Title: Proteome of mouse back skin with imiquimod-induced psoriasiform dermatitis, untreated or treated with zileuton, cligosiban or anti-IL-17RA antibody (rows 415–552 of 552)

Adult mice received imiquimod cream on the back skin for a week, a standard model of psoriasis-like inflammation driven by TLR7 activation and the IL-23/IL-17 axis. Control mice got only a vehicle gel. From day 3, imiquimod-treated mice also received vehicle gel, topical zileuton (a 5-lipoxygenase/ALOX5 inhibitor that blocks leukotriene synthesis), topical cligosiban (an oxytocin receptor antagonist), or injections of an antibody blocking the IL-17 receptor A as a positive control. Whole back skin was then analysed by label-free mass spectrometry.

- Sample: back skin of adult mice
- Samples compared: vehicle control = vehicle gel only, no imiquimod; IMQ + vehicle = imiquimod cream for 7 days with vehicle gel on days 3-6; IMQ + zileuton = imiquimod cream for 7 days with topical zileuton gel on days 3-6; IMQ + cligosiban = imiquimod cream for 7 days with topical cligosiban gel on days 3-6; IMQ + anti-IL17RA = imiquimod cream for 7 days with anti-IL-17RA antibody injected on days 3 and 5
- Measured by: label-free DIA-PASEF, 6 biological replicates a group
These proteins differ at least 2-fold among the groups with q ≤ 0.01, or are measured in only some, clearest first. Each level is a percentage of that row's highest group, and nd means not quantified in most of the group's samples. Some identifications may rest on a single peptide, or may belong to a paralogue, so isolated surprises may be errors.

Dipk2a (Divergent protein kinase domain 2A): vehicle control = 100, IMQ + vehicle = 40, IMQ + zileuton = 49, IMQ + cligosiban = 44, IMQ + anti-IL17RA = 35; C5 (Complement C5): vehicle control = 48, IMQ + vehicle = 100, IMQ + zileuton = 68, IMQ + cligosiban = 68, IMQ + anti-IL17RA = 64; C5ar1 (C5a anaphylatoxin chemotactic receptor 1): vehicle control = 36, IMQ + vehicle = 100, IMQ + zileuton = nd, IMQ + cligosiban = 51, IMQ + anti-IL17RA = 52; Ikbke (Inhibitor of nuclear factor kappa-B kinase subunit epsilon): vehicle control = 37, IMQ + vehicle = 100, IMQ + zileuton = 62, IMQ + cligosiban = 62, IMQ + anti-IL17RA = 90; Unc93b1 (Protein unc-93 homolog B1): vehicle control = 49, IMQ + vehicle = 100, IMQ + zileuton = 77, IMQ + cligosiban = 87, IMQ + anti-IL17RA = 93; Gata3 (Trans-acting T-cell-specific transcription factor GATA-3): vehicle control = 100, IMQ + vehicle = 30, IMQ + zileuton = 50, IMQ + cligosiban = 53, IMQ + anti-IL17RA = 55; Coch (Cochlin): vehicle control = 31, IMQ + vehicle = 100, IMQ + zileuton = 58, IMQ + cligosiban = 59, IMQ + anti-IL17RA = 60; Serpinh1 (Serpin H1): vehicle control = 100, IMQ + vehicle = 49, IMQ + zileuton = 60, IMQ + cligosiban = 68, IMQ + anti-IL17RA = 67; Fgd2 (FYVE, RhoGEF and PH domain-containing protein 2): vehicle control = 47, IMQ + vehicle = 100, IMQ + zileuton = 66, IMQ + cligosiban = 79, IMQ + anti-IL17RA = 87; Heph (Hephaestin): vehicle control = 100, IMQ + vehicle = 39, IMQ + zileuton = 54, IMQ + cligosiban = 61, IMQ + anti-IL17RA = 52; Mcpt8 (Mast cell protease 8): vehicle control = nd, IMQ + vehicle = 100, IMQ + zileuton = 43, IMQ + cligosiban = 36, IMQ + anti-IL17RA = 59; Fcgr3 (Low affinity immunoglobulin gamma Fc region receptor III): vehicle control = 45, IMQ + vehicle = 88, IMQ + zileuton = 100, IMQ + cligosiban = 81, IMQ + anti-IL17RA = 99; Cntfr (Ciliary neurotrophic factor receptor subunit alpha): vehicle control = 100, IMQ + vehicle = 40, IMQ + zileuton = 46, IMQ + cligosiban = 40, IMQ + anti-IL17RA = 43; Grn (Progranulin): vehicle control = 44, IMQ + vehicle = 86, IMQ + zileuton = 61, IMQ + cligosiban = 86, IMQ + anti-IL17RA = 100; Lrrc25 (Leucine-rich repeat-containing protein 25): vehicle control = 29, IMQ + vehicle = 100, IMQ + zileuton = 65, IMQ + cligosiban = 56, IMQ + anti-IL17RA = 74; Krt1 (Keratin, type II cytoskeletal 1): vehicle control = 48, IMQ + vehicle = 64, IMQ + zileuton = 99, IMQ + cligosiban = 100, IMQ + anti-IL17RA = 80; Uqcr11 (Cytochrome b-c1 complex subunit 10): vehicle control = 53, IMQ + vehicle = 65, IMQ + zileuton = 34, IMQ + cligosiban = 72, IMQ + anti-IL17RA = 100; Krt7 (Keratin, type II cytoskeletal 7): vehicle control = 33, IMQ + vehicle = 61, IMQ + zileuton = 58, IMQ + cligosiban = 83, IMQ + anti-IL17RA = 100; Spi1 (Transcription factor PU.1): vehicle control = 44, IMQ + vehicle = 100, IMQ + zileuton = 45, IMQ + cligosiban = 59, IMQ + anti-IL17RA = 62.
Tlk1 (Serine/threonine-protein kinase tousled-like 1): vehicle control = 100, IMQ + vehicle = 33, IMQ + zileuton = 71, IMQ + cligosiban = 59, IMQ + anti-IL17RA = 68; Tmem115 (Transmembrane protein 115): vehicle control = 100, IMQ + vehicle = 92, IMQ + zileuton = 69, IMQ + cligosiban = 78, IMQ + anti-IL17RA = 41; Foxp1 (Forkhead box protein P1): vehicle control = 100, IMQ + vehicle = 38, IMQ + zileuton = 39, IMQ + cligosiban = 36, IMQ + anti-IL17RA = 35; Fmod (Fibromodulin): vehicle control = 100, IMQ + vehicle = 48, IMQ + zileuton = 63, IMQ + cligosiban = 65, IMQ + anti-IL17RA = 71; Apoa1 (Apolipoprotein A-I): vehicle control = 100, IMQ + vehicle = 64, IMQ + zileuton = 33, IMQ + cligosiban = 51, IMQ + anti-IL17RA = 63; Plet1 (Placenta-expressed transcript 1 protein): vehicle control = 89, IMQ + vehicle = 100, IMQ + zileuton = nd, IMQ + cligosiban = 30, IMQ + anti-IL17RA = 35; Porcn (Protein-serine O-palmitoleoyltransferase porcupine): vehicle control = 38, IMQ + vehicle = 100, IMQ + zileuton = 85, IMQ + cligosiban = 79, IMQ + anti-IL17RA = 85; Pfkfb4 (6-phosphofructo-2-kinase/fructose-2,6-bisphosphatase 4): vehicle control = 40, IMQ + vehicle = 100, IMQ + zileuton = 48, IMQ + cligosiban = 52, IMQ + anti-IL17RA = 48; Slc11a2 (Natural resistance-associated macrophage protein 2): vehicle control = 47, IMQ + vehicle = 81, IMQ + zileuton = 100, IMQ + cligosiban = 88, IMQ + anti-IL17RA = 77; Phyhd1 (Phytanoyl-CoA dioxygenase domain-containing protein 1): vehicle control = 44, IMQ + vehicle = 95, IMQ + zileuton = 93, IMQ + cligosiban = 90, IMQ + anti-IL17RA = 100; Stmn2 (Stathmin-2): vehicle control = 100, IMQ + vehicle = nd, IMQ + zileuton = nd, IMQ + cligosiban = nd, IMQ + anti-IL17RA = 48; Top2a (DNA topoisomerase 2-alpha): vehicle control = 100, IMQ + vehicle = 73, IMQ + zileuton = 48, IMQ + cligosiban = 54, IMQ + anti-IL17RA = 66; Atm (Serine-protein kinase ATM): vehicle control = 100, IMQ + vehicle = 48, IMQ + zileuton = 50, IMQ + cligosiban = 57, IMQ + anti-IL17RA = 45; Nebl (LIM zinc-binding domain-containing Nebulette): vehicle control = 100, IMQ + vehicle = 49, IMQ + zileuton = 65, IMQ + cligosiban = 70, IMQ + anti-IL17RA = 68; Arg1 (Arginase-1): vehicle control = 56, IMQ + vehicle = 100, IMQ + zileuton = 63, IMQ + cligosiban = 47, IMQ + anti-IL17RA = 51; Neurog2/Neurog1/Neurog3 (Neurogenin-2): vehicle control = 64, IMQ + vehicle = 41, IMQ + zileuton = nd, IMQ + cligosiban = 100, IMQ + anti-IL17RA = nd; Entpd7 (Ectonucleoside triphosphate diphosphohydrolase 7): vehicle control = nd, IMQ + vehicle = 100, IMQ + zileuton = 59, IMQ + cligosiban = 42, IMQ + anti-IL17RA = 45; Asah2 (Neutral ceramidase): vehicle control = 45, IMQ + vehicle = 82, IMQ + zileuton = 100, IMQ + cligosiban = 86, IMQ + anti-IL17RA = 88; Tnfaip2 (Tumor necrosis factor alpha-induced protein 2): vehicle control = 57, IMQ + vehicle = 100, IMQ + zileuton = 54, IMQ + cligosiban = 49, IMQ + anti-IL17RA = 52.
Saa3 (Serum amyloid A-3 protein): vehicle control = nd, IMQ + vehicle = 100, IMQ + zileuton = 65, IMQ + cligosiban = 31, IMQ + anti-IL17RA = 54; Grem1 (Gremlin-1): vehicle control = 38, IMQ + vehicle = 97, IMQ + zileuton = 100, IMQ + cligosiban = 79, IMQ + anti-IL17RA = 93; Dsc2 (Desmocollin-2): vehicle control = 81, IMQ + vehicle = 100, IMQ + zileuton = 58, IMQ + cligosiban = 44, IMQ + anti-IL17RA = 55; Arrb2 (Beta-arrestin-2): vehicle control = 38, IMQ + vehicle = 100, IMQ + zileuton = 71, IMQ + cligosiban = 60, IMQ + anti-IL17RA = 71; Cilp (Cartilage intermediate layer protein 1): vehicle control = 100, IMQ + vehicle = 45, IMQ + zileuton = 68, IMQ + cligosiban = 82, IMQ + anti-IL17RA = 62; Krt76 (Keratin, type II cytoskeletal 2 oral): vehicle control = 86, IMQ + vehicle = 100, IMQ + zileuton = 45, IMQ + cligosiban = 43, IMQ + anti-IL17RA = 31; Lipk (Lipase member K): vehicle control = 41, IMQ + vehicle = 61, IMQ + zileuton = 81, IMQ + cligosiban = 74, IMQ + anti-IL17RA = 100; H3-5/H3-3a (Histone H3.3C): vehicle control = 100, IMQ + vehicle = 73, IMQ + zileuton = 64, IMQ + cligosiban = 65, IMQ + anti-IL17RA = 43; P01787 (Ig heavy chain V regions TEPC 15/S107/HPCM1/HPCM2/HPCM3): vehicle control = 40, IMQ + vehicle = 70, IMQ + zileuton = nd, IMQ + cligosiban = 100, IMQ + anti-IL17RA = 54; Trpv4 (Transient receptor potential cation channel subfamily V member 4): vehicle control = 100, IMQ + vehicle = 42, IMQ + zileuton = 86, IMQ + cligosiban = 68, IMQ + anti-IL17RA = 63; Sp2 (Transcription factor Sp2): vehicle control = 100, IMQ + vehicle = 79, IMQ + zileuton = 43, IMQ + cligosiban = 69, IMQ + anti-IL17RA = 53; Slc28a2 (Sodium/nucleoside cotransporter 2): vehicle control = 47, IMQ + vehicle = 100, IMQ + zileuton = 63, IMQ + cligosiban = 65, IMQ + anti-IL17RA = 67; Rassf5 (Ras association domain-containing protein 5): vehicle control = 31, IMQ + vehicle = 100, IMQ + zileuton = 80, IMQ + cligosiban = 85, IMQ + anti-IL17RA = 91; Cpb2 (Carboxypeptidase B2): vehicle control = 49, IMQ + vehicle = 100, IMQ + zileuton = 56, IMQ + cligosiban = 93, IMQ + anti-IL17RA = 92; Lpxn (Leupaxin): vehicle control = 38, IMQ + vehicle = 54, IMQ + zileuton = 100, IMQ + cligosiban = 56, IMQ + anti-IL17RA = 53; Shoc1 (Protein shortage in chiasmata 1 ortholog): vehicle control = 100, IMQ + vehicle = 43, IMQ + zileuton = nd, IMQ + cligosiban = 60, IMQ + anti-IL17RA = 55; H1-3 (Histone H1.3): vehicle control = 42, IMQ + vehicle = 68, IMQ + zileuton = 79, IMQ + cligosiban = 72, IMQ + anti-IL17RA = 100; Bst1 (ADP-ribosyl cyclase/cyclic ADP-ribose hydrolase 2): vehicle control = 48, IMQ + vehicle = 98, IMQ + zileuton = 100, IMQ + cligosiban = 83, IMQ + anti-IL17RA = 84; Trarg1 (Trafficking regulator of GLUT4 1): vehicle control = 100, IMQ + vehicle = 59, IMQ + zileuton = 66, IMQ + cligosiban = 68, IMQ + anti-IL17RA = 49.
Mpv17l2 (Mpv17-like protein 2): vehicle control = 32, IMQ + vehicle = 100, IMQ + zileuton = 72, IMQ + cligosiban = 64, IMQ + anti-IL17RA = 64; Hcar2 (Hydroxycarboxylic acid receptor 2): vehicle control = 44, IMQ + vehicle = 92, IMQ + zileuton = 100, IMQ + cligosiban = 79, IMQ + anti-IL17RA = 94; Znf219 (Zinc finger protein 219): vehicle control = 100, IMQ + vehicle = 57, IMQ + zileuton = 33, IMQ + cligosiban = 70, IMQ + anti-IL17RA = 64; Yod1 (Ubiquitin thioesterase OTU1): vehicle control = 48, IMQ + vehicle = 60, IMQ + zileuton = 90, IMQ + cligosiban = 100, IMQ + anti-IL17RA = 92; Far1 (Fatty acyl-CoA reductase 1): vehicle control = 57, IMQ + vehicle = 100, IMQ + zileuton = 50, IMQ + cligosiban = 53, IMQ + anti-IL17RA = 57; Pzp (Pregnancy zone protein): vehicle control = 85, IMQ + vehicle = 100, IMQ + zileuton = 50, IMQ + cligosiban = 55, IMQ + anti-IL17RA = 54; Cd200r1 (Cell surface glycoprotein CD200 receptor 1): vehicle control = 35, IMQ + vehicle = 100, IMQ + zileuton = 77, IMQ + cligosiban = 63, IMQ + anti-IL17RA = 66; Faah (Fatty-acid amide hydrolase 1): vehicle control = 100, IMQ + vehicle = 51, IMQ + zileuton = 53, IMQ + cligosiban = 45, IMQ + anti-IL17RA = 50; H2-DMb1 (Class II histocompatibility antigen, M beta 1 chain): vehicle control = 100, IMQ + vehicle = 47, IMQ + zileuton = 37, IMQ + cligosiban = 54, IMQ + anti-IL17RA = 59; Pi16 (Peptidase inhibitor 16): vehicle control = 100, IMQ + vehicle = 64, IMQ + zileuton = 50, IMQ + cligosiban = 70, IMQ + anti-IL17RA = 83; Usf1/Usf2 (Upstream stimulatory factor 1): vehicle control = 100, IMQ + vehicle = 48, IMQ + zileuton = 79, IMQ + cligosiban = 61, IMQ + anti-IL17RA = 66; Celsr2 (Cadherin EGF LAG seven-pass G-type receptor 2): vehicle control = 100, IMQ + vehicle = 46, IMQ + zileuton = 78, IMQ + cligosiban = 77, IMQ + anti-IL17RA = 79; Ccdc88b (Coiled-coil domain-containing protein 88B): vehicle control = 44, IMQ + vehicle = 100, IMQ + zileuton = 67, IMQ + cligosiban = 63, IMQ + anti-IL17RA = 63; Dtx2 (Probable E3 ubiquitin-protein ligase DTX2): vehicle control = 44, IMQ + vehicle = 60, IMQ + zileuton = 100, IMQ + cligosiban = 71, IMQ + anti-IL17RA = 77; Pycard (Apoptosis-associated speck-like protein containing a CARD): vehicle control = 49, IMQ + vehicle = 74, IMQ + zileuton = 47, IMQ + cligosiban = 82, IMQ + anti-IL17RA = 100; Ptma (Prothymosin alpha): vehicle control = 100, IMQ + vehicle = 49, IMQ + zileuton = nd, IMQ + cligosiban = 57, IMQ + anti-IL17RA = 62; Septin1 (Septin-1): vehicle control = 43, IMQ + vehicle = 79, IMQ + zileuton = 81, IMQ + cligosiban = 100, IMQ + anti-IL17RA = 88; Cd248 (Endosialin): vehicle control = 100, IMQ + vehicle = 43, IMQ + zileuton = 53, IMQ + cligosiban = 50, IMQ + anti-IL17RA = 61; Scara5 (Scavenger receptor class A member 5): vehicle control = 100, IMQ + vehicle = 45, IMQ + zileuton = 70, IMQ + cligosiban = 82, IMQ + anti-IL17RA = 88.
Gsdme (Gasdermin-E): vehicle control = 54, IMQ + vehicle = 100, IMQ + zileuton = 51, IMQ + cligosiban = 59, IMQ + anti-IL17RA = 47; Tagln3 (Transgelin-3): vehicle control = 100, IMQ + vehicle = 46, IMQ + zileuton = 76, IMQ + cligosiban = 70, IMQ + anti-IL17RA = 45; Egr2 (E3 SUMO-protein ligase EGR2): vehicle control = 100, IMQ + vehicle = nd, IMQ + zileuton = 35, IMQ + cligosiban = 50, IMQ + anti-IL17RA = 39; Txndc17 (Thioredoxin domain-containing protein 17): vehicle control = 49, IMQ + vehicle = 76, IMQ + zileuton = 54, IMQ + cligosiban = 77, IMQ + anti-IL17RA = 100; Elovl5 (Very long chain fatty acid elongase 5): vehicle control = 100, IMQ + vehicle = 45, IMQ + zileuton = 69, IMQ + cligosiban = 52, IMQ + anti-IL17RA = 58; Col16a1 (Collagen alpha-1(XVI) chain): vehicle control = 100, IMQ + vehicle = 40, IMQ + zileuton = 44, IMQ + cligosiban = 54, IMQ + anti-IL17RA = 46; Cfp (Properdin): vehicle control = 43, IMQ + vehicle = 100, IMQ + zileuton = 51, IMQ + cligosiban = 75, IMQ + anti-IL17RA = 98; Slpi (Antileukoproteinase): vehicle control = nd, IMQ + vehicle = 100, IMQ + zileuton = nd, IMQ + cligosiban = 45, IMQ + anti-IL17RA = 46; Iqch (IQ domain-containing protein H): vehicle control = 38, IMQ + vehicle = 100, IMQ + zileuton = 45, IMQ + cligosiban = 43, IMQ + anti-IL17RA = 59; Elovl1 (Very long chain fatty acid elongase 1): vehicle control = 41, IMQ + vehicle = 100, IMQ + zileuton = 72, IMQ + cligosiban = 68, IMQ + anti-IL17RA = 80; Atp5f1d (ATP synthase F(1) complex subunit delta, mitochondrial): vehicle control = 63, IMQ + vehicle = 78, IMQ + zileuton = 41, IMQ + cligosiban = 68, IMQ + anti-IL17RA = 100; Hspb7 (Heat shock protein beta-7): vehicle control = 43, IMQ + vehicle = 42, IMQ + zileuton = 100, IMQ + cligosiban = 75, IMQ + anti-IL17RA = 69; Mphosph8 (M-phase phosphoprotein 8): vehicle control = 100, IMQ + vehicle = 39, IMQ + zileuton = 98, IMQ + cligosiban = 74, IMQ + anti-IL17RA = 78; Bacc1 (BPTF-associated chromatin complex component 1): vehicle control = 100, IMQ + vehicle = 56, IMQ + zileuton = 46, IMQ + cligosiban = 72, IMQ + anti-IL17RA = 75; Vnn1 (Pantetheinase): vehicle control = 100, IMQ + vehicle = 54, IMQ + zileuton = 42, IMQ + cligosiban = 64, IMQ + anti-IL17RA = 66; Ces1c (Carboxylesterase 1C): vehicle control = 100, IMQ + vehicle = 82, IMQ + zileuton = 46, IMQ + cligosiban = 74, IMQ + anti-IL17RA = 99; Sh3bgrl (Adapter Sh3bgrl): vehicle control = 52, IMQ + vehicle = 86, IMQ + zileuton = 47, IMQ + cligosiban = 70, IMQ + anti-IL17RA = 100; Syngr1 (Synaptogyrin-1): vehicle control = 100, IMQ + vehicle = 56, IMQ + zileuton = 48, IMQ + cligosiban = 54, IMQ + anti-IL17RA = 53; Fth1 (Ferritin heavy chain): vehicle control = 48, IMQ + vehicle = 86, IMQ + zileuton = 67, IMQ + cligosiban = 86, IMQ + anti-IL17RA = 100.
Nucks1 (Nuclear ubiquitous casein and cyclin-dependent kinase substrate 1): vehicle control = 100, IMQ + vehicle = 76, IMQ + zileuton = 87, IMQ + cligosiban = 72, IMQ + anti-IL17RA = 49; Slc39a7 (Zinc transporter SLC39A7): vehicle control = 45, IMQ + vehicle = 85, IMQ + zileuton = 48, IMQ + cligosiban = 81, IMQ + anti-IL17RA = 100; Acsm3 (Acyl-coenzyme A synthetase ACSM3, mitochondrial): vehicle control = 100, IMQ + vehicle = nd, IMQ + zileuton = 42, IMQ + cligosiban = 63, IMQ + anti-IL17RA = nd; H2-Eb1 (H-2 class II histocompatibility antigen, I-E beta chain): vehicle control = 100, IMQ + vehicle = 71, IMQ + zileuton = 46, IMQ + cligosiban = 58, IMQ + anti-IL17RA = 70; Fzd7 (Frizzled-7): vehicle control = 100, IMQ + vehicle = 47, IMQ + zileuton = 51, IMQ + cligosiban = 68, IMQ + anti-IL17RA = 54; Pctp (Phosphatidylcholine transfer protein): vehicle control = 100, IMQ + vehicle = 65, IMQ + zileuton = 52, IMQ + cligosiban = 58, IMQ + anti-IL17RA = 47; Osmr (Oncostatin-M-specific receptor subunit beta): vehicle control = 49, IMQ + vehicle = 100, IMQ + zileuton = 61, IMQ + cligosiban = 59, IMQ + anti-IL17RA = 61; Dusp23 (Dual specificity protein phosphatase 23): vehicle control = 84, IMQ + vehicle = 48, IMQ + zileuton = 61, IMQ + cligosiban = 84, IMQ + anti-IL17RA = 100; Icoslg (ICOS ligand): vehicle control = 100, IMQ + vehicle = 44, IMQ + zileuton = 43, IMQ + cligosiban = 58, IMQ + anti-IL17RA = 53; Rplp1 (Large ribosomal subunit protein P1): vehicle control = 53, IMQ + vehicle = 95, IMQ + zileuton = 48, IMQ + cligosiban = 81, IMQ + anti-IL17RA = 100; Col11a1 (Collagen alpha-1(XI) chain): vehicle control = 100, IMQ + vehicle = 39, IMQ + zileuton = nd, IMQ + cligosiban = 50, IMQ + anti-IL17RA = 49; Hlcs (Biotin--protein ligase): vehicle control = 100, IMQ + vehicle = 46, IMQ + zileuton = nd, IMQ + cligosiban = 48, IMQ + anti-IL17RA = 42; Cyth4 (Cytohesin-4): vehicle control = 47, IMQ + vehicle = 100, IMQ + zileuton = 68, IMQ + cligosiban = 67, IMQ + anti-IL17RA = 83; Hpse (Heparanase): vehicle control = 42, IMQ + vehicle = 88, IMQ + zileuton = 83, IMQ + cligosiban = 82, IMQ + anti-IL17RA = 100; Tmod2 (Tropomodulin-2): vehicle control = 91, IMQ + vehicle = 48, IMQ + zileuton = 51, IMQ + cligosiban = 75, IMQ + anti-IL17RA = 100; Cox7c (Cytochrome c oxidase subunit 7C, mitochondrial): vehicle control = 69, IMQ + vehicle = 79, IMQ + zileuton = 41, IMQ + cligosiban = 82, IMQ + anti-IL17RA = 100; Sprr2h (Small proline-rich protein 2H): vehicle control = nd, IMQ + vehicle = 100, IMQ + zileuton = nd, IMQ + cligosiban = nd, IMQ + anti-IL17RA = 42; Eif4e3 (Eukaryotic translation initiation factor 4E type 3): vehicle control = 78, IMQ + vehicle = 58, IMQ + zileuton = 50, IMQ + cligosiban = 71, IMQ + anti-IL17RA = 100; Clec10a (C-type lectin domain family 10 member A): vehicle control = 100, IMQ + vehicle = 47, IMQ + zileuton = 57, IMQ + cligosiban = 72, IMQ + anti-IL17RA = 60.
Rplp2 (Large ribosomal subunit protein P2): vehicle control = 78, IMQ + vehicle = 84, IMQ + zileuton = 42, IMQ + cligosiban = 80, IMQ + anti-IL17RA = 100; Hvcn1 (Voltage-gated hydrogen channel 1): vehicle control = 42, IMQ + vehicle = 100, IMQ + zileuton = 70, IMQ + cligosiban = 66, IMQ + anti-IL17RA = 65; Abracl (Costars family protein ABRACL): vehicle control = 66, IMQ + vehicle = 95, IMQ + zileuton = 48, IMQ + cligosiban = 77, IMQ + anti-IL17RA = 100; Nenf (Neudesin): vehicle control = 91, IMQ + vehicle = 72, IMQ + zileuton = 46, IMQ + cligosiban = 89, IMQ + anti-IL17RA = 100; Tenm4 (Teneurin-4): vehicle control = 100, IMQ + vehicle = 62, IMQ + zileuton = 48, IMQ + cligosiban = 84, IMQ + anti-IL17RA = 72; Arhgap29 (Rho GTPase-activating protein 29): vehicle control = 100, IMQ + vehicle = 59, IMQ + zileuton = 58, IMQ + cligosiban = 60, IMQ + anti-IL17RA = 45; Cd209d (CD209 antigen-like protein D): vehicle control = 100, IMQ + vehicle = 44, IMQ + zileuton = 52, IMQ + cligosiban = 51, IMQ + anti-IL17RA = 46; H2bc26/H2bu2 (Histone H2B type 3-B): vehicle control = 100, IMQ + vehicle = 47, IMQ + zileuton = 77, IMQ + cligosiban = 70, IMQ + anti-IL17RA = 53; Cgn (Cingulin): vehicle control = 100, IMQ + vehicle = 46, IMQ + zileuton = 50, IMQ + cligosiban = 62, IMQ + anti-IL17RA = 63; Wnt5a (Protein Wnt-5a): vehicle control = 100, IMQ + vehicle = 56, IMQ + zileuton = nd, IMQ + cligosiban = 48, IMQ + anti-IL17RA = 49; Sgk3 (Serine/threonine-protein kinase Sgk3): vehicle control = 100, IMQ + vehicle = 56, IMQ + zileuton = 44, IMQ + cligosiban = 52, IMQ + anti-IL17RA = 56; Myl6 (Myosin light polypeptide 6): vehicle control = 85, IMQ + vehicle = 95, IMQ + zileuton = 48, IMQ + cligosiban = 85, IMQ + anti-IL17RA = 100; Arvcf (Splicing regulator ARVCF): vehicle control = 100, IMQ + vehicle = 44, IMQ + zileuton = 62, IMQ + cligosiban = 57, IMQ + anti-IL17RA = 53; Plxdc1 (Plexin domain-containing protein 1): vehicle control = 53, IMQ + vehicle = 45, IMQ + zileuton = 84, IMQ + cligosiban = 100, IMQ + anti-IL17RA = 91; Lrrc8b (Volume-regulated anion channel subunit LRRC8B): vehicle control = 61, IMQ + vehicle = 44, IMQ + zileuton = 100, IMQ + cligosiban = 74, IMQ + anti-IL17RA = 80; Nabp2 (SOSS complex subunit B1): vehicle control = 96, IMQ + vehicle = 60, IMQ + zileuton = 100, IMQ + cligosiban = 73, IMQ + anti-IL17RA = 47; Ifnar2 (Interferon alpha/beta receptor 2): vehicle control = 49, IMQ + vehicle = 100, IMQ + zileuton = 72, IMQ + cligosiban = 77, IMQ + anti-IL17RA = 88; Maff (Transcription factor MafF): vehicle control = 63, IMQ + vehicle = 100, IMQ + zileuton = 52, IMQ + cligosiban = 70, IMQ + anti-IL17RA = 45; Plaur (Urokinase plasminogen activator surface receptor): vehicle control = 47, IMQ + vehicle = 100, IMQ + zileuton = nd, IMQ + cligosiban = 49, IMQ + anti-IL17RA = 56.
S100a1 (Protein S100-A1): vehicle control = 100, IMQ + vehicle = 47, IMQ + zileuton = 68, IMQ + cligosiban = 68, IMQ + anti-IL17RA = 91; Themis2 (Protein THEMIS2): vehicle control = 48, IMQ + vehicle = 100, IMQ + zileuton = 64, IMQ + cligosiban = 66, IMQ + anti-IL17RA = 81; Kctd15 (BTB/POZ domain-containing protein KCTD15): vehicle control = 100, IMQ + vehicle = 55, IMQ + zileuton = 50, IMQ + cligosiban = 65, IMQ + anti-IL17RA = 60; S100a14 (Protein S100-A14): vehicle control = 86, IMQ + vehicle = 100, IMQ + zileuton = 46, IMQ + cligosiban = 79, IMQ + anti-IL17RA = 82; Sncg (Gamma-synuclein): vehicle control = 100, IMQ + vehicle = 76, IMQ + zileuton = 49, IMQ + cligosiban = 79, IMQ + anti-IL17RA = 93.